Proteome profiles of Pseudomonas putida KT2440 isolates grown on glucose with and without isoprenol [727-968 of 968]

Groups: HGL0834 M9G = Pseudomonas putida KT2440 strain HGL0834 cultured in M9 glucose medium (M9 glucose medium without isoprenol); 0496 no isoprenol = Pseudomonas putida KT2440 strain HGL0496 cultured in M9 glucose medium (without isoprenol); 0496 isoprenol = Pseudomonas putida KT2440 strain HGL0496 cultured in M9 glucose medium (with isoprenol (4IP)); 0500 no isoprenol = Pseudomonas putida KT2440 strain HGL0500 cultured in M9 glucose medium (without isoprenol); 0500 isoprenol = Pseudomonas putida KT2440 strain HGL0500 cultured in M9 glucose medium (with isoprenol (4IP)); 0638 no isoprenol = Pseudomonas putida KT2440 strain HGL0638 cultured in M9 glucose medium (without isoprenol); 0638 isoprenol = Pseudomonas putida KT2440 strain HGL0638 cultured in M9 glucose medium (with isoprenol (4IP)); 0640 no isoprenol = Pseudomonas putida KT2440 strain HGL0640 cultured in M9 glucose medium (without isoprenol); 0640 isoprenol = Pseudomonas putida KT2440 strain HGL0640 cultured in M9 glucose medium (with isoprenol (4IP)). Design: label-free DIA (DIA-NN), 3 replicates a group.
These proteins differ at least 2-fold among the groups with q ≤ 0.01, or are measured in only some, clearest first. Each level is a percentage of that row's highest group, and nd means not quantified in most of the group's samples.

symbol,description,HGL0834 M9G,0496 no isoprenol,0496 isoprenol,0500 no isoprenol,0500 isoprenol,0638 no isoprenol,0638 isoprenol,0640 no isoprenol,0640 isoprenol
braC,,70,67,57,69,56,100,53,77,50
PP_0768,Response regulator/TPR domain protein,100,78,22,94,54,85,54,86,63
yfgD,Arsenate reductase,61,61,44,42,38,100,44,60,48
PP_0576,Lipoprotein,100,72,68,81,59,59,26,88,55
PP_4682,Uncharacterized protein,48,56,76,48,79,70,100,65,92
PP_3504,DUF1652 domain-containing protein,nd,87,28,100,43,74,25,78,72
PP_2947,"Transcriptional regulator MvaT, P16 subunit",100,87,74,91,76,68,49,64,53
PP_1523,Uncharacterized protein,35,100,33,37,24,96,77,83,98
PP_0088,Luciferase-like monooxygenase,99,85,97,90,93,100,83,43,83
fliS,Flagellar secretion chaperone FliS,92,46,38,49,41,100,53,81,35
dpkA,Delta(1)-pyrroline-2-carboxylate/Delta(1)-piperideine-2-carboxylate reductase,41,61,40,60,69,56,26,71,100
PP_3768,Shikimate 5-dehydrogenase,63,80,100,89,76,55,36,84,84
pucM,5-hydroxyisourate hydrolase,91,100,90,93,95,78,85,40,68
hupA,DNA-binding protein HU-alpha,85,45,34,57,31,43,24,100,61
PP_3779,"Transcriptional regulator, LysR family",100,nd,nd,nd,20,nd,nd,nd,nd
glnD,Bifunctional uridylyltransferase/uridylyl-removing enzyme,100,72,51,66,61,72,40,78,27
argE,Acetylornithine deacetylase,67,100,87,100,88,73,38,71,71
PP_2223,Uncharacterized protein,70,73,66,84,80,100,92,40,31
PP_3663,diguanylate cyclase,58,90,27,100,23,nd,nd,nd,nd
hslV,ATP-dependent protease subunit HslV,61,49,56,38,66,78,100,61,99
queA,S-adenosylmethionine:tRNA ribosyltransferase-isomerase,50,26,49,43,47,74,100,29,33
phrB,,100,52,22,22,40,49,22,15,20
PP_0582,Thiolase family protein,100,47,nd,34,nd,27,nd,42,18
hpd,4-hydroxyphenylpyruvate dioxygenase,40,78,100,92,75,52,29,48,16
pcaF,,62,57,nd,100,16,21,nd,24,31
waaP,Lipopolysaccharide core heptose(I) kinase,27,86,65,100,65,89,60,44,71
putA,Bifunctional protein PutA,65,56,100,62,94,48,50,53,64
ispA,Farnesyl diphosphate synthase,34,24,77,39,36,90,50,65,100
tsaC,Threonylcarbamoyl-AMP synthase,75,89,100,83,95,40,77,48,90
PP_0262,Thioesterase putative domain-containing protein,53,80,100,94,72,40,18,60,66
arcD,,100,75,33,77,nd,52,nd,88,53
aroH,Phospho-2-dehydro-3-deoxyheptonate aldolase,67,77,95,78,100,55,66,33,64
gacA,,100,69,57,74,55,52,nd,29,75
PP_3104,Uncharacterized protein,100,21,16,23,39,nd,26,25,71
hemO,Heme oxygenase,nd,nd,17,nd,nd,nd,nd,100,nd
corC,Magnesium and cobalt efflux protein CorC,50,58,94,71,93,58,100,48,68
PP_5147,Histidinol-phosphatase,100,44,61,75,26,26,18,58,77
PP_1209,Cold-shock protein,79,53,100,48,97,58,89,19,85
PP_1821,Glutathione S-transferase family protein,79,99,73,100,62,86,49,67,66
PP_1795,Uncharacterized protein,100,38,50,40,48,46,43,36,46
sohB,Inner membrane peptidase,63,71,87,66,86,68,100,47,73
fliF,Flagellar M-ring protein,59,83,73,71,93,99,100,44,41
folK,2-amino-4-hydroxy-6-hydroxymethyldihydropteridine pyrophosphokinase,58,58,51,49,51,100,95,48,37
PP_2325,2-dehydropantoate 2-reductase,80,100,100,97,93,81,49,36,60
PP_2387,SGNH/GDSL hydrolase family protein,100,78,42,83,55,nd,nd,57,23
pip,Proline iminopeptidase,100,99,81,99,86,67,35,90,91
PP_1790,Acylneuraminate cytidylyltransferase,100,53,22,28,46,53,37,30,26
sbcC,Nuclease SbcCD subunit C,43,50,93,49,93,39,100,61,82
PP_4363,Sensor histidine kinase/response regulator,100,27,36,nd,29,28,45,nd,nd
asnB,asparagine synthase (glutamine-hydrolyzing),nd,nd,nd,nd,24,nd,nd,nd,100
PP_4017,JmjC domain-containing protein,59,52,43,53,54,100,97,88,66
Nuh,Ribonucleoside hydrolase,100,21,nd,nd,nd,33,nd,32,nd
PP_4692,Aminotransferase,44,62,55,59,56,100,82,52,58
nfuA,Fe/S biogenesis protein NfuA,72,56,88,61,100,52,85,47,91
PP_4662,ABM domain-containing protein,nd,24,nd,27,nd,100,nd,nd,nd
PP_0769,histidine kinase,84,99,44,100,39,88,29,39,38
motB,Flagellar motor rotation protein,100,93,45,83,60,71,41,71,53
PP_2161,Chromosome partitioning protein ParA,100,87,50,92,43,57,20,93,77
mrpAB,K(+)/H(+) antiporter subunit A/B,43,72,98,63,100,29,88,38,46
phoB,Phosphate regulon transcriptional regulatory protein PhoB,100,34,37,nd,55,34,30,20,24
rhlB,ATP-dependent RNA helicase RhlB,34,47,31,31,47,100,77,34,33
folE1,GTP cyclohydrolase 1 1,52,63,85,62,89,65,100,50,72
holA,DNA polymerase III subunit delta,99,100,96,93,95,20,81,30,34
PP_0820,GCN5-related N-acetyltransferase,62,74,75,72,69,65,41,97,100
opgH,Glucans biosynthesis glucosyltransferase H,44,59,43,60,50,100,76,57,55
PP_4460,"Transcriptional regulator, LysR family",67,100,84,88,76,49,27,46,54
amiC,N-acetylmuramoyl-L-alanine amidase AmiC,nd,21,93,23,88,74,100,47,92
PP_5039,DUF924 domain-containing protein,100,67,57,77,44,24,44,98,97
yfcH,Conserved protein with NAD(P)-binding Rossmann-fold domain,100,71,82,63,72,51,25,53,48
PP_0416,Phosphoglycolate phosphatase,40,100,43,59,20,nd,nd,90,53
PP_0168,Surface adhesion protein,100,nd,60,nd,59,nd,46,nd,54
PP_0855,Ancillary SecYEG translocon subunit,43,51,56,45,71,87,100,80,68
PP_2507,"Oxidoreductase, short-chain dehydrogenase/reductase family",100,43,41,31,21,nd,nd,nd,nd
hslR,Heat shock protein 15,82,86,97,100,94,92,95,23,24
mrp,Iron-sulfur cluster carrier protein,56,71,99,70,91,91,100,49,79
asd,Aspartate-semialdehyde dehydrogenase,48,52,66,42,66,79,100,68,71
hisP,Histidine lysine / arginine / ornithine ABC transporter-ATP binding subunit,69,64,62,67,52,100,89,67,45
spuI,Glutamylpolyamine synthetase,50,52,70,46,77,60,88,82,100
PP_0165,GGDEF domain protein,100,49,27,43,29,30,30,33,32
PP_2053,DUF3144 domain-containing protein,79,95,100,89,91,70,70,43,62
fabZ,3-hydroxyacyl-[acyl-carrier-protein] dehydratase FabZ,46,46,74,50,60,67,100,62,79
PP_0153,YjiS-like domain-containing protein,nd,56,47,38,47,92,100,86,30
glmU,Bifunctional protein GlmU,100,37,78,40,82,52,80,59,78
PP_4748,"Amino acid ABC transporter, periplasmic amino acid-binding protein",43,51,29,51,25,60,nd,100,44
cstA,,100,57,80,53,65,43,39,47,71
PP_3925,Aminoglycoside phosphotransferase domain-containing protein,31,39,68,83,61,100,77,37,51
cmaX,CmaX protein,100,61,63,65,56,35,33,48,41
PP_3362,"Transcriptional regulator, AsnC family",77,37,100,69,75,45,37,24,46
murJ,Probable lipid II flippase MurJ,30,nd,46,nd,26,56,100,nd,nd
yhfA,OsmC family protein,45,89,100,72,86,66,82,64,90
PP_3364,histidine kinase,100,89,82,85,31,nd,nd,nd,57
PP_4148,Inner membrane ABC transporter permease protein YejB,37,97,100,84,94,23,45,nd,78
hyi,Hydroxypyruvate isomerase,75,97,100,94,89,73,27,79,76
apt,Adenine phosphoribosyltransferase,38,40,75,51,74,78,100,39,64
yciK,Oxidoreductase,90,70,60,67,64,54,46,100,76
dctD-I,HTH-type transcriptional regulatory protein TyrR,58,80,100,84,96,37,36,93,79
ppa,Inorganic pyrophosphatase,48,61,54,68,54,84,70,100,63
PP_1749,GNAT family acetyltransferase,nd,nd,nd,nd,nd,nd,nd,26,100
PP_5114,Ribosomal RNA small subunit methyltransferase D,32,52,100,51,86,41,73,70,85
amgK,N-acetylmuramate/N-acetylglucosamine kinase,49,60,73,62,73,79,100,60,71
hemY,,100,66,73,64,75,58,44,73,73
rimO,Ribosomal protein uS12 methylthiotransferase RimO,41,58,43,60,49,100,91,56,65
PP_1717,Uncharacterized protein,77,58,45,82,40,23,27,100,56
waaG,Lipopolysaccharide glucosyltransferase I,38,66,65,57,69,85,100,54,67
PP_0139,Lipoprotein,100,41,32,26,33,28,29,33,43
PP_0658,Homocysteine S-methyltransferase family protein,53,65,51,62,54,100,88,43,43
uvrB,UvrABC system protein B,86,71,90,76,100,85,29,36,54
dppD,ABC-type dipeptide transporter,75,68,35,72,50,100,62,74,63
anr,,100,55,84,57,61,69,42,75,68
PP_1987,"Methlytransferase, UbiE/COQ5 family",50,68,46,64,37,85,54,100,44
pdxH,Pyridoxine/pyridoxamine 5'-phosphate oxidase,100,50,45,32,42,31,31,52,42
der,GTPase Der,71,65,71,54,77,87,100,43,36
rsmC,Ribosomal RNA small subunit methyltransferase C,61,51,57,48,66,70,100,68,85
PP_0111,Electron transport protein SCO1/SenC,100,88,83,86,83,54,46,82,72
PP_5113,Predicted Zn-dependent peptidases,49,55,78,81,79,27,42,100,87
PP_1635,DNA-binding response regulator,89,76,76,75,79,78,46,94,100
envZ,histidine kinase,79,38,93,46,100,34,51,61,52
fruB,phosphoenolpyruvate--protein phosphotransferase,100,96,84,98,67,61,42,79,66
nadK,NAD kinase,82,100,80,81,62,41,34,61,60
PP_2153,PilZ domain-containing protein,73,95,91,100,87,51,41,62,73
dppA-IV,Periplasmic dipeptide transport protein,84,84,80,77,81,100,78,49,68
PP_0122,DUF2782 domain-containing protein,100,56,40,57,47,47,nd,70,41
yiaD,OmpA/MotB domain-containing protein,56,57,62,37,58,58,74,93,100
PP_0657,"Amino acid ABC transporter, periplasmic amino acid-binding protein",59,55,77,56,87,96,100,37,75
PP_2583,"Acetyltransferase, GNAT family",62,84,100,89,93,46,65,75,94
oxyR,Oxidative and nitrosative stress transcriptional dual regulator,100,70,73,64,74,43,46,43,82
PP_4393,Chemotaxis protein,100,84,62,91,42,62,36,42,42
betB,Betaine aldehyde dehydrogenase,60,100,88,97,87,74,53,41,62
PP_2175,3-oxoacyl-(Acyl-carrier-protein) reductase,82,81,36,100,82,91,63,74,55
aroE,Shikimate dehydrogenase (NADP(+)),61,85,80,88,69,62,28,100,60
PP_0695,Uncharacterized protein,64,55,33,57,71,78,100,74,88
rplK,Large ribosomal subunit protein uL11,71,48,63,67,73,91,100,94,82
rsmJ,Ribosomal RNA small subunit methyltransferase J,82,72,100,62,95,49,89,36,71
fliN,Flagellar motor switch protein FliN,48,82,74,79,79,100,85,81,73
fleN,,100,67,54,70,55,57,35,63,46
spuE,Spermidine/putrescine ABC transporter-periplasmic subunit,100,48,70,83,70,47,31,85,42
ybbA,ABC transporter-ATP binding subunit,27,58,91,71,100,nd,nd,28,55
PP_2013,Calcineurin-like phosphoesterase domain-containing protein,73,100,69,63,82,47,29,58,79
zipA,Cell division protein ZipA,100,80,76,87,62,65,58,50,60
ydcP,Peptidase,63,90,45,83,57,100,96,67,80
PP_4562,Uncharacterized protein,45,78,86,100,85,90,85,91,89
PP_3128,non-specific protein-tyrosine kinase,100,35,29,31,22,19,nd,42,nd
ftsK,DNA translocase FtsK,57,41,100,51,97,33,86,63,67
rmd,Oxidoreductase Rmd,100,94,90,97,96,41,43,72,36
PP_1475,CAIB/BAIF family protein,69,100,98,95,99,70,43,68,95
mmsA-I,methylmalonate-semialdehyde dehydrogenase (CoA acylating),75,90,46,79,49,48,54,79,100
yfbS,Transporter,100,41,34,49,39,34,50,41,nd
yciO,Maturation enzyme,100,77,83,85,65,37,41,89,59
PP_3404,AB hydrolase-1 domain-containing protein,65,100,99,91,99,51,37,67,53
PP_1310,Serine aminopeptidase S33 domain-containing protein,45,76,83,67,100,87,88,32,34
PP_3822,Cytochrome c family protein,100,46,nd,45,nd,nd,nd,34,28
dgt,Deoxyguanosinetriphosphate triphosphohydrolase-like protein,100,75,nd,45,52,35,nd,44,28
acs,Butyrate--CoA ligase,36,nd,nd,nd,41,nd,nd,nd,100
aguA,Agmatine deiminase,94,63,96,66,100,59,54,47,67
rlmN,Dual-specificity RNA methyltransferase RlmN,61,49,55,60,57,88,84,100,74
thiD,hydroxymethylpyrimidine kinase,57,47,71,61,64,38,65,85,100
plsB,Glycerol-3-phosphate acyltransferase,33,41,44,32,38,100,84,32,45
PP_1971,DUF1285 domain-containing protein,82,87,76,100,90,97,58,41,77
PP_1397,Uncharacterized protein,73,62,93,58,98,43,52,84,100
mexF,Efflux pump membrane transporter,50,40,79,40,100,45,69,49,48
yciH,Translation-related factor,49,56,44,59,48,100,78,75,50
tolR,Tol-Pal system protein TolR,47,60,60,55,60,96,100,66,69
PP_0725,Conserved hypothetical TPR repeat protein,75,99,90,100,85,81,57,57,47
smc,Chromosome partition protein Smc,43,77,35,93,32,100,44,30,34
mltB,Membrane-bound lytic murein transglycosylase B,44,69,80,58,90,68,100,33,76
PP_4563,S1 motif domain-containing protein,60,39,69,61,65,51,100,68,95
dusA,tRNA-dihydrouridine(20/20a) synthase,49,60,63,56,64,56,72,56,100
czcR-I,Two component heavy metal response regulator,100,59,46,54,45,69,59,62,53
gpx,Glutathione peroxidase,100,68,86,67,92,67,44,44,68
PP_3649,"Transcriptional regulator, GntR family",91,69,77,79,77,56,45,75,100
ftsI,"Peptidoglycan D,D-transpeptidase FtsI",98,89,100,87,69,36,44,46,34
PP_1398,Flavin reductase like domain-containing protein,84,81,48,52,37,36,100,70,100
ttg2D,Toluene tolerance protein,75,60,60,65,72,49,66,82,100
recQ,DNA helicase RecQ,90,31,76,74,83,59,89,56,100
PP_3644,Monooxygenase subunit,47,60,72,51,68,51,100,46,56
rlmE,Ribosomal RNA large subunit methyltransferase E,59,53,60,49,61,91,100,62,58
betT-III,Choline/carnitine/betaine transporter BetTC,63,50,93,53,71,72,100,47,77
ubiG,Ubiquinone biosynthesis O-methyltransferase,56,62,37,71,79,80,40,100,35
PP_3758,histidine kinase,48,87,40,100,40,95,34,31,97
mucB,Sigma factor AlgU regulatory protein MucB,100,69,64,66,78,53,39,88,92
ompR,DNA-binding dual transcriptional regulator OmpR,80,61,100,63,96,50,94,69,98
PP_4289,Cytochrome c domain-containing protein,56,89,90,97,98,50,100,39,85
pyrF,Orotidine 5'-phosphate decarboxylase,56,57,45,65,70,87,80,100,77
dksA,RNA polymerase-binding transcription factor DksA,64,72,44,74,41,100,95,54,65
nudE,ADP-sugar pyrophosphorylase,81,93,93,98,100,53,36,54,89
yadG,ABC transporter-ATP binding subunit,76,61,79,58,100,47,59,74,87
rnk,Regulator of nucleotide diphosphokinase,100,58,50,63,48,81,77,47,55
moeB,Molybdopterin-synthase adenylyltransferase,74,73,100,78,91,46,38,79,70
rplV,Large ribosomal subunit protein uL22,39,36,37,36,41,50,100,49,42
dnaA,Chromosomal replication initiator protein DnaA,70,72,89,67,86,84,100,46,79
moaB-I,Molybdenum cofactor biosynthesis protein B,47,59,81,72,73,93,100,53,98
PP_2700,Glutathione-dependent peroxiredoxin,87,98,89,86,100,56,43,48,62
PP_2664,histidine kinase,nd,69,nd,81,nd,100,nd,59,44
ycfH,tRNA D-aminoacylase,75,100,100,93,91,82,93,41,64
tesA,Acyl-CoA thioesterase I/protease I/lysophospholipase L1,98,80,90,63,100,41,51,35,77
murG,UDP-N-acetylglucosamine--N-acetylmuramyl-(pentapeptide) pyrophosphoryl-undecaprenol N-acetylglucosamine transferase,100,99,95,83,90,71,82,47,58
hisF,Imidazole glycerol phosphate synthase subunit HisF,48,100,62,89,82,49,43,80,44
yrfG,Purine nucleotidase,44,61,90,70,100,68,95,68,92
tesB,Acyl-CoA thioesterase 2,79,85,78,72,82,70,41,100,91
PP_3406,"Acetyltransferase, GNAT family",100,55,54,59,53,41,41,42,51
zwfB,Glucose-6-phosphate 1-dehydrogenase,100,67,65,67,60,87,47,95,81
PP_4199,Lipoprotein,100,89,92,90,97,48,83,49,63
dacB,D-alanyl-D-alanine carboxypeptidase,89,89,73,86,83,69,38,93,100
gcvH1,Glycine cleavage system H protein 1,76,65,nd,87,41,100,53,78,81
trx-1,,78,87,84,81,100,83,87,46,85
nagZ,Beta-hexosaminidase,86,91,64,100,94,92,42,89,93
PP_0919,ATPase,65,67,53,62,47,58,39,100,68
PP_3669,"Transcriptional regulator, LysR family",87,100,86,70,62,nd,nd,nd,43
mnmE,tRNA modification GTPase MnmE,100,81,72,77,65,91,75,46,47
PP_4018,"Acetyltransferase, GNAT family",44,44,49,43,52,70,100,68,65
fabG,3-oxoacyl-[acyl-carrier-protein] reductase,57,58,48,58,45,95,92,84,100
aat,Leucyl/phenylalanyl-tRNA--protein transferase,43,95,97,100,92,67,67,48,59
PP_0891,Lipid/polyisoprenoid-binding YceI-like domain-containing protein,45,46,100,79,70,44,95,39,87
sbcD,Nuclease SbcCD subunit D,70,76,86,46,100,85,72,45,51
pxpA2,5-oxoprolinase subunit A 2,91,95,92,74,100,51,42,64,60
PP_0281,"Amino acid ABC transporter, permease protein",67,63,53,63,47,100,89,79,69
PP_0019,Uncharacterized protein,100,58,57,67,70,52,73,49,51
had,(S)-2-haloacid dehalogenase,72,93,74,88,87,68,48,71,100
serB,Phosphoserine phosphatase,61,65,80,46,81,83,100,69,86
PP_3806,"Hydrolase, isochorismatase family",64,99,87,100,81,72,64,46,63
nadA,Quinolinate synthase,51,53,54,45,69,81,100,83,66
lgt,Phosphatidylglycerol--prolipoprotein diacylglyceryl transferase,56,77,100,70,100,47,57,53,64
iscR,DNA-binding transcriptional dual regulator 2Fe-2S cluster IscR,48,56,83,51,97,71,100,64,49
ccmF,Holocytochrome c synthetase,55,84,48,80,49,100,nd,77,61
ttg2F,BolA family protein,47,64,69,56,66,100,93,62,77
trmB,tRNA (guanine-N(7)-)-methyltransferase,83,72,62,72,69,81,100,79,50
PP_5157,Solute-binding protein family 3/N-terminal domain-containing protein,100,63,47,66,51,71,61,78,55
PP_4802,UPF0250 protein PP_4802,66,49,77,47,77,96,100,49,80
radA,DNA repair protein RadA,48,100,91,94,65,82,81,61,48
PP_3896,"Transcriptional regulator, Cro/CI family",49,56,70,56,82,86,100,77,68
PP_3638,Acyl-CoA dehydrogenase,100,nd,nd,nd,nd,nd,nd,nd,nd
PP_3784,Chorismatase FkbO/Hyg5-like N-terminal domain-containing protein,100,nd,nd,nd,nd,nd,nd,nd,nd
glgA,Glycogen synthase,100,nd,nd,nd,nd,nd,nd,nd,nd
PP_0574,"DNA-binding response regulator, LuxR family",100,nd,nd,nd,nd,nd,nd,nd,nd
PP_4100,"Transcriptional regulator, Cro/CI family",100,nd,nd,nd,nd,nd,nd,nd,nd
PP_1659,Cytochrome C,100,nd,nd,nd,nd,nd,nd,nd,nd
adhP,alcohol dehydrogenase,100,nd,nd,nd,nd,nd,nd,nd,nd
PP_3787,Beta-ketoacyl-[acyl-carrier-protein] synthase III N-terminal domain-containing protein,100,nd,nd,nd,nd,nd,nd,nd,nd
syrB,Syringomycin biosynthesis enzyme 2,100,nd,nd,nd,nd,nd,nd,nd,nd
PP_1246,Uncharacterized protein,100,nd,nd,nd,nd,nd,nd,nd,nd
PP_0806,Surface adhesion protein,100,nd,nd,nd,nd,nd,nd,nd,nd
PP_4362,HPt domain-containing protein,100,nd,nd,nd,nd,nd,nd,nd,nd